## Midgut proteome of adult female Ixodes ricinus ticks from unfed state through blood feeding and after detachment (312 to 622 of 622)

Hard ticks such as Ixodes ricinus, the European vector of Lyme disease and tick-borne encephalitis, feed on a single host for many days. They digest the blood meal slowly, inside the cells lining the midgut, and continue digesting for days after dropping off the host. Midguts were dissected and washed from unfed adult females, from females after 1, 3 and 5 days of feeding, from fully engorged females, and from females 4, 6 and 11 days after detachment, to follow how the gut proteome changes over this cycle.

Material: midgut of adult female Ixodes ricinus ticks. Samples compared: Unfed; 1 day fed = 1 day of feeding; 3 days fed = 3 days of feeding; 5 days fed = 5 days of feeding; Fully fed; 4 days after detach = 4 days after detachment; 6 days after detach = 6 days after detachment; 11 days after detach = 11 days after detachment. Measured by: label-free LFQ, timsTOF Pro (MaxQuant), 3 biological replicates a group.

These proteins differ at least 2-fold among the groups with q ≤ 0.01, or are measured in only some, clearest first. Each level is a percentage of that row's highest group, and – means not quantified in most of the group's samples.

gene_or_accession	name	Unfed	1 day fed	3 days fed	5 days fed	Fully fed	4 days after detach	6 days after detach	11 days after detach
A0A0K8RIL4	Putative huntingtin-interacting protein	29	34	44	60	84	100	70	44
A0A6B0V6K2	Putative tropomyosin	30	31	39	63	71	100	91	39
A0A0K8REU8	putative cytochrome c oxidase subunit vic	88	100	71	55	–	–	24	40
A0A131XU88	putative rab gtpase family 1 includes the protein ypt1	64	70	100	87	62	58	27	59
A0A131Y6H1	putative peritrophic membrane chitin binding protein, partial	–	–	13	100	80	–	–	–
V5H7N7	Putative ankyrin	100	40	26	54	62	69	63	51
A0A090XAL2	Putative microplusin preprotein	–	–	–	–	15	100	72	18
V5IFS7	Cytochrome b-c1 complex subunit Rieske, mitochondrial	74	100	84	44	22	28	36	24
A0A131XYL3	putative chymotrypsin-c precursor, partial	49	–	–	55	100	68	15	42
A0A131Y084	putative spermidine synthase	91	100	85	39	–	–	–	30
A0A131Y1T9	putative fructose-16-bisphosphatase	100	77	64	66	24	55	50	58
Irseq_757946	putative tropomyosin isoform x11	44	35	30	35	53	76	100	46
A0A0K8RHT1	Putative transcription factor	41	45	23	57	70	67	51	100
A0A0K8RM58	putative splicing factor 3b subunit 4 ixodes ricinus	74	33	–	–	27	60	100	61
V5HXT3	Putative cuticle protein 64	81	100	68	19	–	–	–	–
A0A131XXP3	putative ribosomal protein l18a, partial	44	100	88	23	–	29	33	48
Irseq_874233	putative glycine-rich rna-binding protein 1 - probable fragment	46	60	38	33	57	100	94	50
A0A0K8R8U3	DUF3456 domain-containing protein	25	41	46	94	100	57	69	47
A0A0K8RPU0	Proteasome subunit alpha type	100	15	–	–	–	–	–	–
A0A131Y3K2	putative 3-hydroxyacyl-coa dehydrogenase	84	100	56	81	53	27	–	61
A0A0K8RH42	putative translocon-associated protein, partial	–	–	25	49	75	96	51	100
Irseq_1221860	putative paramyosin - 14 OH-glycosylation sites - 14 NetOglyc sites	30	–	25	50	58	81	100	42
A0A131Y1M2	putative fkbp-type peptidyl-prolyl cis-trans isomerase	100	41	39	29	49	50	50	42
A0A0K8RJF7	EF-hand domain-containing protein	34	50	61	100	81	80	83	100
V5GGW5	Putative antimicrobial peptide microplusin	–	–	–	–	–	64	100	18
A0A131YCC3	putative signal transduction protein p25, partial	100	–	28	23	35	–	23	–
A0A0K8R831	Putative emp24/gp25l/p24 family of membrane trafficking	–	–	52	98	54	75	35	100
Irseq_999511	putative l-idonate 5-dehydrogenase	100	63	24	43	–	–	–	81
A0A090X8D5	Putative ribosomal protein l26	43	87	100	36	–	45	82	44
A0A0K8R9H0	Complex I-B17	94	95	100	29	–	–	28	–
A0A0K8RMU8	Putative secreted salivary gland peptide	40	–	–	31	64	70	100	71
A0A131XXL5	putative atp synthase-like protein	71	46	61	100	–	–	23	90
A0A131Y2E8	putative leucine-rich repeat-containing protein 59 - probable fragment	30	55	91	89	54	57	100	74
V5I2X9	Putative cathepsin b	38	50	88	99	100	61	47	69
Irseq_848240	putative microtubule-actin cross-linking factor 1-like protein ornithodoros turicata - 11 OH-glycosylation sites - 11 NetOglyc sites	44	40	64	100	28	–	–	23
A0A0K8R6L0	putative sodium/potassium-transporting atpase subunit beta-2-like protein - 2 predicted membrane helices	100	40	24	61	–	–	–	–
Irseq_638815	putative polyprotein - probable fragment	37	40	29	42	100	58	34	52
A0A0K8R3L7	Nucleoside diphosphate kinase	30	43	47	64	51	66	69	100
V5HWG4	putative rna-binding protein 1 - 10 OH-glycosylation sites	82	100	73	41	29	41	57	42
A0A0K8RNW3	Putative prostamide/prostaglandin f synthase	49	39	93	100	49	–	–	35
A0A131Y245	putative cuticular protein	–	–	–	23	100	53	38	62
A0A131Y223	Putative ubiquitin-associated protein	–	–	–	34	100	76	60	33
A0A0K8R6Y7	Putative mitochondrial import inner membrane translocase subunit	37	–	27	53	100	68	72	40
V5H0V0	Putative phosphoglucomutase	100	53	24	–	–	–	–	–
V5I505	UV excision repair protein RAD23	23	–	–	46	67	52	31	100
A0A0K8RP16	Dolichyl-diphosphooligosaccharide--protein glycosyltransferase subunit 1	30	37	64	100	27	62	31	70
A0A131Y3E8	putative chaperonin complex component tcp-1 beta subunit cct2	71	78	80	100	69	54	34	62
A0A131XPJ4	putative elongation factor tu mitochondrial	100	54	53	52	34	28	–	27
A0A0K8RKI9	Aspartate aminotransferase	100	75	50	25	–	–	–	28
A0A131Y4H0	putative glucosamine-6-phosphate isomerase	100	72	43	32	–	–	–	–
V5IK37	S-adenosylmethionine synthase	100	36	27	26	–	–	–	–
A0A0K8RNH5	putative annexin - 13 OH-glycosylation sites - 13 NetOglyc sites	100	40	36	65	–	–	–	15
A0A131XXW9	putative protein	100	51	42	53	51	–	34	69
V5HMV9	10 kDa heat shock protein, mitochondrial	33	59	58	47	100	79	85	41
V5HHC0	Putative secreted protein	14	–	42	100	–	30	38	98
A0A131Y706	putative conserved secreted protein precursor, partial	–	–	29	100	–	–	–	–
A0A131Y1N0	putative cytoskeletal regulator flightless-i, partial	26	–	–	12	–	–	–	100
A0A0K8R6Q5	Putative muscle lim protein isoform a isoform	50	38	52	31	100	86	63	30
A0A131Y0R0	putative citrate synthase	66	71	100	50	27	30	–	42
A0A131Y6Y7	putative serine proteinase inhibitor precursor, partial	–	–	–	22	100	85	67	72
CL3	Putative cathepsin l	–	–	–	–	–	31	33	100
Irseq_863100	putative myosin regulatory light chain	57	34	51	67	100	81	97	87
A8D0K2	Cathepsin C	100	80	95	80	53	37	63	87
V5HMU2	Putative 14-3-3 logues	89	100	78	67	43	45	39	57
V5I316	putative synapse-associated protein 1 - 14 OH-glycosylation sites - 14 NetOglyc sites	–	–	–	32	100	–	54	–
A0A131Y1A9	putative sepiapterin reductase	100	79	76	42	–	23	32	39
V5HXA8	60S ribosomal protein L18	29	100	99	26	–	–	23	48
A0A0K8RLR3	putative leucine rich repeat in flii, partial	31	–	–	43	–	90	100	–
Irseq_930221	putative serine protease - signalP detected	19	–	–	–	100	–	–	–
Irseq_1010730	putative mucin	–	19	27	56	100	35	24	55
V5ICH4	putative succinate dehydrogenase	75	83	100	52	44	43	33	50
A0A0K8RCI1	Probable methylmalonate-semialdehyde dehydrogenase [acylating], mitochondrial	45	42	83	79	62	82	64	100
A4GTA5	putative cathepsin d	–	44	26	31	100	37	35	30
V5I3C9	Putative myosin class v heavy chain	70	56	57	78	34	55	66	100
A0A0K8RBF5	Prefoldin subunit 4	32	–	34	30	67	99	100	55
A0A0K8RAS6	putative 28s ribosomal protein s36 mitochondrial - 12 OH-glycosylation sites - 12 NetOglyc sites	28	–	38	56	100	75	58	40
E5D589	Ir86-1 protein	62	18	100	66	–	–	–	–
V5IHW2	Peptidyl-prolyl cis-trans isomerase	100	61	37	48	57	66	66	66
Irseq_726248	putative mucin - 51 OH-glycosylation sites - 51 NetOglyc sites	–	100	61	61	38	–	–	17
A0A147BI33	putative glutathione s-transferase ixodes ricinus	100	65	40	44	54	71	37	75
A0A131XP82	putative formimidoyltransferase-cyclodeaminase	100	33	–	–	–	–	–	–
V5I225	Putative z band alternatively spliced pdz-motif protein 66	88	–	53	78	100	100	61	36
A0A0K8RAJ7	putative calponin	47	31	76	100	86	84	68	52
A0A0K8RHA6	LMWPc domain-containing protein	100	94	89	41	36	57	80	56
V5GWK8	Eukaryotic translation initiation factor 3 subunit A	70	92	100	63	42	31	70	38
A0A131XZ71	putative ras-related protein	55	36	84	100	–	–	–	82
A0A131XRF2	putative programmed cell death protein	49	35	44	100	34	–	–	30
A0A0K8RRK3	Putative prosaposin	24	–	–	–	49	100	47	–
A0A0K8RIE5	Putative til domain protein	–	–	–	–	24	100	79	65
A0A131YC41	putative glycosyl transferase family 8	100	51	49	30	–	–	–	–
A0A0K8RCL8	Ribosomal protein L37	–	20	67	–	–	32	100	–
V5IF01	Putative secreted protein	–	–	–	–	38	96	100	30
A0A0K8RIK6	putative heat shock 70 kda protein ixodes ricinus	54	100	80	57	42	40	46	44
V5ICT0	Phospholipase B-like	–	–	–	35	–	–	–	100
A0A131XUE2	Putative splicing factor proline-and glutamine-rich	100	65	47	65	48	–	33	38
Irseq_1052616	putative tropomyosin	–	–	–	25	57	33	23	100
V5HJL9	Putative far upstream element fuse binding protein 1	63	51	45	47	100	81	96	53
A0A147BFC3	Putative muscle m-line assembly protein unc-89	–	–	–	19	42	46	30	100
A0A147BVV1	putative calcyclin-binding protein cacybp, partial	38	–	87	100	67	–	68	36
A0A6B0V8R0	Putative squid	56	44	47	93	100	89	68	65
A0A131Y9U7	putative secreted salivary peptide	–	–	–	–	21	100	41	79
A0A090XDU7	putative alpha crystallin	–	–	42	64	100	67	75	35
A0A147BHT9	putative mitochondrial translation elongation factor ef-tsmt	100	58	38	36	–	–	–	39
A0A131Y8N3	putative peritrophic membrane chitin binding protein, partial	–	58	61	100	–	–	–	26
A0A131Y612	Putative complement component 1 q subcomponent binding protein/mrna splicing factor sf2 subunit p32	35	46	40	45	89	90	69	100
Irseq_886440	putative gamma-glutamyltransferase - 2 predicted membrane helices	69	44	43	24	–	–	–	100
A0A0K8RDY9	putative cysteinyl peptidase - signalP detected	100	42	31	–	–	–	80	63
A0A131XRK2	putative eukaryotic translation initiation factor 2 subunit 1	35	86	100	–	–	–	–	–
V5GKB2	Putative peritrophic membrane chitin binding protein	–	83	100	–	–	–	29	–
V5HRF9	Putative camp-regulated phosphoprotein 19	–	–	30	–	100	95	–	42
A0A131Y370	putative methyltransferase	100	39	–	–	–	–	–	–
A0A131Y9F5	putative dna-directed rna polymerase i subunit rpa49-like protein	64	–	–	25	72	33	–	100
A0A131XZT3	putative synaptic vesicle membrane protein vat-1 log-like isoform x1	100	67	–	26	–	–	–	98
A0A147BRC8	Prokineticin domain-containing protein	–	–	–	–	100	78	94	24
A0A0K8RDC7	putative 26s proteasome regulatory complex	100	95	60	50	–	–	–	39
B0LUH3	Thioredoxin peroxidase	–	–	–	29	37	59	32	100
A0A131XYL0	putative 2-oxoglutarate dehydrogenase e1 subunit, partial	83	100	80	41	–	–	–	29
Irseq_636220	putative rna-binding protein lark	60	66	59	60	100	79	75	42
Irseq_1031838	putative 26s proteasome regulatory complex - probable fragment	100	84	81	65	–	43	–	41
V5HBP7	Putative conserved secreted protein	–	100	57	91	34	–	37	–
A0A0K8R549	putative ubiquinone oxidoreductase - probable fragment	100	79	94	63	55	65	90	39
A0A0K8RF03	Putative juvenile hormone acid methyltransferase	–	–	–	–	28	100	77	78
rpl13A	60S ribosomal protein L13a	–	74	100	43	–	–	–	31
A0A131Y0F2	Glycerol-3-phosphate dehydrogenase	100	44	40	29	–	–	–	26
V5H740	Putative long-chain-acyl-coa synthetase	–	100	38	–	–	–	–	–
V5HES1	Putative leucine-rich ppr motif-containing protein	–	56	39	100	–	–	–	–
A0A0K8REZ9	putative carbonyl reductase	100	50	36	36	–	–	–	56
A0A090XD08	F-actin-capping protein subunit alpha	56	43	61	84	100	62	52	68
A0A131XZE6	putative protein 5nuc	–	–	39	100	–	–	–	–
V5HD57	putative acylpyruvase fahd1 - probable fragment	100	84	44	34	–	–	–	–
A0A6B0V289	Putative alternative splicing factor	71	66	74	61	41	67	100	42
V5IF11	Putative rna-binding protein musashi/mrna cleavage and polyadenylation factor i complex	100	55	43	46	60	46	50	57
V5HPG4	Putative alanine aminotransferase	100	96	84	59	–	–	–	40
V5GLP5	Integrin beta	89	100	48	–	–	–	–	–
A0A131Y208	putative chaperonin complex component tcp-1 delta subunit cct4	50	51	78	100	–	–	–	29
A0A147BVP2	putative thiol-disulfide isomerase and thioredoxin, partial	–	45	85	100	44	49	50	55
A0A090X8Q1	putative peroxisomal 3-ketoacyl-coa-thiolase	100	63	29	–	–	–	–	33
A0A131Y5B1	putative reeler	–	–	–	100	37	34	28	59
A0A131XMQ1	putative tick til 9, partial	–	–	–	28	32	53	100	–
V5GNQ9	putative ml domain-containing protein	85	–	27	–	100	40	27	–
B6V3B5	Glutathione peroxidase	49	46	100	89	81	63	59	66
seqSigP-1028548	putative cell adhesion molecule - signalP detected	44	58	65	67	55	45	69	100
Irseq_795027	putative ribosomal s17	–	33	62	100	79	78	–	85
V5I1X1	Putative 2-oxoglutarate dehydrogenase e1 subunit	65	78	83	100	–	–	–	27
A0A131XQ15	putative translation elongation factor 2	47	90	91	82	65	83	68	100
V5HKQ1	Putative glycosyl hydrolase family 38	–	–	–	32	–	–	–	100
Q7YZR7	ML domain-containing protein	–	–	29	62	100	50	–	–
V5HBD3	Putative gamma-interferon inducible lysosomal thiol reductase	39	70	100	61	–	–	–	–
V5HDJ5	Aldehyde dehydrogenase	–	29	100	34	–	–	–	–
A0A131Y753	putative ribosomal protein l31	44	84	100	45	–	67	71	52
V5IHV4	putative eukaryotic translation initiation factor 4e binding protein - probable fragment - 10 OH-glycosylation sites	89	53	26	–	–	60	100	–
seqSigP-1101702	Conserved secreted protein precursor	81	72	100	70	37	–	–	63
A0A131Y7D2	putative 40s ribosomal protein s27a, partial	61	100	79	45	70	69	86	45
A0A0K8RA36	putative peptidyl-prolyl cis-trans isomerase - signalP detected	–	–	–	–	72	100	–	38
A0A131Y1T4	putative neurexin iii-alpha, partial	90	50	100	78	–	–	–	–
A0A0K8RNA1	putative malate dehydrogenase dermacentor reticulatus	84	100	77	44	–	–	–	–
Irseq_1009641	putative vitronectin receptor	100	38	41	59	–	–	–	57
A0A131Y524	putative chaperonin complex component tcp-1 alpha subunit cct1	47	46	54	100	63	–	–	38
V5H035	Putative cellular response to hypoxia	58	59	61	67	97	100	97	46
V5HNV8	Putative neurofilament heavy polypeptide	94	93	71	62	100	83	94	46
A0A090XEY9	putative protein - 15 OH-glycosylation sites - 15 NetOglyc sites	43	–	52	100	83	68	57	–
A0A6B0VGW8	Putative microsomal triglyceride transfer protein	–	–	–	33	–	42	–	100
Irseq_1216273	putative cytochrome c oxidase subunit vb	77	78	92	50	81	97	100	63
A0A131Y3R0	Uncharacterized protein	100	–	–	–	–	28	–	–
A0A131Y676	Putative salivary selenoprotein	–	45	49	49	61	63	100	86
V5GYS7	Putative spectrin beta chain	91	39	67	100	–	–	–	35
A0A147BVC4	Putative cuticular protein analogous to peritrophins 3-e	100	29	–	–	–	–	–	–
V5ICX9	Putative collagen alpha chain type iv	72	100	41	76	–	–	–	–
A0A6B0VFC1	Vinculin	100	75	59	43	–	–	–	48
A0A6B0VD03	Putative trypsin-like serine protease	–	42	100	39	–	–	–	–
A0A131XY18	Putative acyl-coa synthetase	–	–	–	–	–	100	42	100
A0A0K8RJ61	Putative 26s proteasome regulatory complex atpase rpt3	49	30	51	100	40	–	–	82
V5HBI1	Putative secreted protein	100	–	–	–	–	–	–	50
A0A131XUA2	putative serine/arginine-rich splicing factor 4	36	75	62	44	–	–	100	53
A0A0K8RNT9	Putative calmodulin	–	–	–	41	84	–	–	100
V5HPW3	putative camp-dependent protein kinase type i regulatory subunit isoform 1	89	100	44	45	–	–	–	–
V5IHR4	Putative src substrate cortactin	–	–	–	37	100	88	68	83
V5HKA9	Putative secreted protein	100	–	–	43	–	–	–	–
A0A0K8RRF9	60S ribosomal protein L27	–	65	100	41	–	–	53	61
V5HD40	Putative corepressor	–	–	–	–	–	–	100	39
V5GLI4	Protein phosphatase 2c	–	–	–	41	71	54	70	100
A0A0K8RE68	Putative acyl-coa-binding protein	–	–	–	61	100	52	31	54
A0A0K8RG94	Putative nadh:ubiquinone oxidoreductase ndufs8/23 kDa subunit	100	77	62	39	–	–	47	–
A0A0K8RID7	Elongation factor 1-alpha	54	100	79	38	–	–	–	–
V5IBC4	Putative dehydrogenase with different specificities related to short-chain alcohol dehydrogenase	100	39	74	86	–	–	–	–
V5IK07	Serine/arginine-rich splicing factor 2	100	89	56	43	–	–	77	–
A0A147BXM5	Putative btsp	100	31	–	–	–	–	–	–
V5GY84	Putative mitochondrial/plastidial beta-ketoacyl-acp reductase	100	72	41	43	–	–	–	–
A0A131XVQ0	putative cytochrome c oxidase polypeptide iv	78	80	100	59	43	–	–	51
V5HQ08	putative programmed cell death protein - signalP detected	100	–	47	–	–	–	–	–
A0A0K8RQ85	putative ubiquinone oxidoreductase	100	80	86	58	–	–	–	–
A0A090X7T9	putative splicing factor arginine/serine-rich 13a danio rerio zgc65772 protein danio rerio	47	–	–	–	–	100	65	–
Irseq_1028499	putative mucin - 20 OH-glycosylation sites - 20 NetOglyc sites	–	–	100	42	–	–	–	–
A0A0K8RJP4	putative mitochondrial intermembrane space protein transporter complex dermacentor reticulatus	53	–	52	65	100	91	93	81
Irseq_958027	putative nad+ adp-ribosyltransferase - probable fragment	100	98	52	–	–	–	–	–
A0A0K8RHN1	putative transcription factor mbf1	–	–	–	–	100	100	97	55
A0A131Y4C3	putative conserved secreted protein precursor, partial	–	49	85	100	99	–	–	52
V5HUE2	Putative sorting nexin isoform 1 protein	52	44	95	100	–	–	–	48
V5GY25	Clathrin heavy chain	52	56	100	74	–	–	–	39
Irseq_826207	putative ergic-53 and ergl type 1 transmembrane protein	–	–	44	100	–	–	–	57
V5HN56	putative 60s ribosomal protein l7ae	54	100	69	47	–	–	83	75
V5HNY8	Putative mam domain protein	100	52	–	–	–	–	–	–
A0A0K8RBN2	Protein dpy-30 homolog	–	–	–	96	98	100	72	50
seqSigP-908794	putative lipoprotein amino terminal region - signalP detected	51	100	64	48	–	–	–	49
V5GM05	Putative mam domain protein	–	–	62	100	30	–	–	73
A0A0K8RN57	Putative til domain protein	–	–	–	–	–	41	100	72
A0A6B0VB57	Putative secreted protein	100	51	43	55	–	–	–	–
V5I512	Coiled-coil domain-containing protein 72 homolog	–	–	–	–	84	100	52	53
V5HF32	Inosine-5-monophosphate dehydrogenase	–	–	–	–	27	60	–	100
seqSigP-626681	putative cathepsin b - signalP detected	100	48	–	–	–	–	–	–
A0A131XRW5	putative golgin subfamily protein b member 1	–	–	–	50	–	–	100	69
V5HBQ1	Putative adp-ribosylglycohydrolase posttranslational modification	85	53	100	80	–	–	–	72
V5H2D9	Putative calcium ion binding protein	–	–	61	100	55	–	–	44
A0A131Y9M9	Putative catalytically inactive chitinase-like lectin	–	–	80	100	48	–	–	–
A0A131Y3D0	putative macrophage migration inhibitory factor	75	58	46	–	–	–	100	–
V5GHJ0	Putative chitin binding peritrophin-a domain protein	100	48	–	–	–	–	–	–
seqSigP-945427	putative mucin - signalP detected - GPI anchored	100	60	–	–	–	–	–	–
V5H4F1	putative trypsin inhibitor like cysteine rich domain protein	50	–	–	–	–	–	100	55
A0A0K8RQR0	putative cystathionine beta-lyases/cystathionine gamma-synthase	78	61	–	–	–	96	65	100
A0A131XY06	putative ornithine aminotransferase mitochondrial isoform 2	100	–	–	–	–	–	–	42
A0A0K8RPW2	Putative glycine rich protein	–	–	–	–	65	100	80	64
B9UNL7	Ferritin	–	–	–	72	100	74	91	53
A0A131YB80	putative ml domain-containing protein, partial	–	–	32	86	100	49	41	–
A0A0K8RIC8	putative multifunctional methyltransferase subunit trm112-like protein	59	–	56	67	–	100	97	94
A0A131XZU9	putative mitochondrial/plastidial beta-ketoacyl-acp reductase	86	81	–	–	–	53	54	100
A0A131XTN3	putative sulfotransferase, partial	86	–	65	100	63	–	–	–
A0A0K8RCL0	putative phosphoglycerate kinase	100	65	87	59	–	–	–	–
A0A0K8RF39	putative akr1b family of aldo-keto reductase	100	68	85	58	–	–	–	–
A0A131Y2U7	putative microplusin-like antimicrobial	–	–	–	–	–	89	100	50
V5IHP7	Putative transformation upregulated nuclear protein	51	–	–	–	100	86	76	63
Irseq_892576	putative steroid reductase required for elongation of the very long chain fatty acids - signalP detected - 5 predicted membrane helices	57	90	100	–	–	–	–	–
A0A090XFH6	Putative acyl-coa synthetase	65	100	–	–	–	–	–	–
V5I359	RNA helicase	–	100	66	47	–	–	–	–
V5H181	Putative secreted protein	–	–	–	51	65	–	–	100
V5IJU7	Putative chaperonin complex component tcp-1 zeta subunit cct6	67	60	70	100	–	–	–	48
V5I493	Putative secreted protein	–	58	100	43	–	–	–	–
seqSigP-1033419	putative serine proteinase inhibitor precursor - signalP detected	–	–	–	–	53	58	71	100
A0A131XX76	putative pyruvate kinase	100	56	74	61	–	–	–	–
Irseq_1233595	putative cytochrome c oxidase subunit va	–	–	–	58	–	–	–	100
A0A0K8RHR0	Glutamate dehydrogenase (NAD(P)(+))	100	80	96	67	–	–	–	–
Irseq_953279	putative calcium-transporting atpase sarcoplasmic/endoplasmic reticulum type - 10 predicted membrane helices	79	100	78	59	–	–	–	–
A0A090XCG9	protein folding - signalP detected	–	–	–	100	71	54	69	47
A0A147BWI8	Putative btsp	100	61	–	–	–	–	–	–
V5HX25	putative cytidine deaminase	–	59	100	75	–	–	–	–
Irseq_1339346	putative histone 2a	–	–	–	97	52	72	–	100
A0A131XTH3	putative splicing factor arginine/serine-rich 10 transformer 2	88	100	83	97	–	–	68	58
V5I0H8	putative sulfotransferase	78	87	59	–	100	–	–	–
A0A0K8R801	Putative vacuolar h+-atpase v1 sector subunit e	100	94	74	59	–	–	–	80
V5GJT1	Uncharacterized protein	100	57	–	–	–	–	–	–
V5H7X7	Putative trna-specific adenosine deaminase 1	94	75	100	95	–	–	–	–
V5H8J2	Putative peritrophic membrane chitin binding protein	–	–	100	56	–	–	–	–
V5GZP6	putative secreted papa repeat protein, partial	67	–	–	–	–	63	100	–
A0A0K8RQP9	putative nipsnap1 protein dermacentor reticulatus	60	90	100	–	–	–	–	–
A0A0K8R3H6	ATP synthase subunit alpha	76	100	86	78	–	–	–	55
A0A131XUJ7	putative mitogen-activated protein kinase, partial	84	100	90	57	–	–	–	–
A0A131Y789	Putative tick til 9	–	–	–	56	–	–	–	100
A0A131Y139	putative acetylcholinesterase/butyrylcholinesterase	100	59	–	–	–	–	–	–
V5HC21	Putative reeler	–	86	100	65	–	–	–	–
V5GGX0	Putative secreted protein	–	–	59	100	–	–	–	–
A0A131Y5B8	putative secreted protein precursor, partial	85	100	72	79	–	–	–	–
V5ICT3	Alpha-amylase	–	–	61	100	–	–	–	–
Irseq_1033263	putative acetylcholinesterase/butyrylcholinesterase signal transduction mechanism - signalP detected	100	67	–	–	–	–	–	–
V5H2T4	Putative lpxtg-motif cell wall anchor domain protein	–	57	77	100	–	–	–	–
A0A0K8R8H6	putative 20s proteasome	100	73	62	–	–	–	–	–
A0A147BI54	Putative btsp	–	–	–	66	100	81	–	–
A0A131Y324	putative transcription factor nfat subunit nf45	68	82	71	100	–	–	–	–
A0A131Y3R8	putative reticulon, partial	63	61	97	70	–	100	97	95
V5I1E8	Uncharacterized protein	–	–	–	–	71	100	98	–
V5H1M0	ATP synthase subunit e, mitochondrial	79	92	70	83	–	–	–	100
A0A090XEI2	Putative peritrophic membrane chitin binding protein	–	79	100	59	–	–	–	–
V5HCL8	putative secreted protein, partial	85	91	100	66	–	–	97	64
Irseq_1047219	putative microplusin	65	–	–	–	89	100	–	–
A0A6B0V2R9	Putative kunitz	–	–	–	–	–	71	100	76
Irseq_848442	putative ca2+-binding actin-bundling protein fimbrin/plastin	–	–	–	64	–	–	–	100
A0A131XUN4	putative microtubule-associated protein futsch, partial	–	–	73	–	78	–	100	–
V5IBY0	Putative conserved secreted protein	–	–	–	–	–	100	71	–
A0A131Y8D5	Putative nucleolar protein-like/ebna1-binding protein	–	–	–	–	–	81	100	–
V5H5D5	Putative tick kunitz 80	–	–	–	71	–	–	–	100
A0A3S6I186	Iristatin	–	–	–	–	–	78	100	88
A0A147BLN7	putative sterol o-acyltransferase	–	–	100	82	–	–	–	–
A0A147BL00	Putative catalytically inactive chitinase-like lectin	–	–	–	–	–	–	78	100
V5H9G9	putative nucleolar protein 58	92	100	–	–	–	–	–	–
seqSigP-995520	putative cysteinyl peptidase - signalP detected	–	–	84	100	–	–	–	–
Irseq_876103	putative proliferation-associated protein 2g4	83	–	88	100	89	–	89	85
V5I135	Putative alpha crystallins	100	81	99	90	–	–	–	–
A0A0K8RK36	Putative g protein	–	–	–	84	–	–	–	100
A0A131Y413	putative alpha-ketoacid-coa transferase	93	–	100	–	–	–	–	–
E7E820	putative cathepsin d2 - signalP detected	–	–	–	–	–	–	–	100
V5H3M4	putative acyl-coa synthetase - probable fragment	–	–	–	–	–	–	–	100
A0A6B0UX23	Putative farnesoic acid o-methyltransferase	–	–	–	–	–	–	–	100
V5HFA0	Putative tetraspanin family	100	–	–	–	–	–	–	–
A0A131Y4T1	putative flotillin	100	–	–	–	–	–	–	–
V5HQU4	putative protein ndrg1 - 11 OH-glycosylation sites - 11 NetOglyc sites	100	–	–	–	–	–	–	–
V5HJQ1	putative ca2+/calmodulin-dependent protein kinase ii	100	–	–	–	–	–	–	–
V5I3Y5	RNA helicase	100	–	–	–	–	–	–	–
A0A131Y3F2	putative biotinidase and vanin	–	–	100	–	–	–	–	–
seqSigP-1097521	putative mam and ldl-receptor class a domain-containing protein 2 - 14 OH-glycosylation sites - 14 NetOglyc sites	–	–	100	–	–	–	–	–
A0A147BWR2	putative defensin - Conserved membrane protein putative - Membrane anchor detected - 2 predicted membrane helices	100	–	–	–	–	–	–	–
A0A0K8RFZ1	Maleylacetoacetate isomerase	–	–	–	–	–	–	–	100
A0A131XXQ7	putative ca2+-binding actin-bundling protein actinin - probable fragment	100	–	–	–	–	–	–	–
V5GJN1	Putative vitellogenin-2	100	–	–	–	–	–	–	–
V5IJF2	Uncharacterized protein	100	–	–	–	–	–	–	–
A0A090XAJ8	Putative heat shock protein	100	–	–	–	–	–	–	–
V5HDN5	Putative gamma-butyrobetaine2-oxoglutarate dioxygenase	100	–	–	–	–	–	–	–
Irseq_706652	putative family i63 unassigned peptidase inhibitor - 12 OH-glycosylation sites - 12 NetOglyc sites	–	–	–	100	–	–	–	–
A0A0K8R7V0	putative p8 nuclear protein	–	–	–	–	–	100	–	–
V5HD70	putative animal-type fatty acid synthase, partial	–	–	100	–	–	–	–	–
A0A131XZF7	putative fkbp-type peptidyl-prolyl cis-trans isomerase	–	–	–	–	–	–	100	–
A0A131XVH2	putative alpha tubulin	100	–	–	–	–	–	–	–
V5I185	Uncharacterized protein	100	–	–	–	–	–	–	–
seqSigP-636763	putative cytotoxin - signalP detected	100	–	–	–	–	–	–	–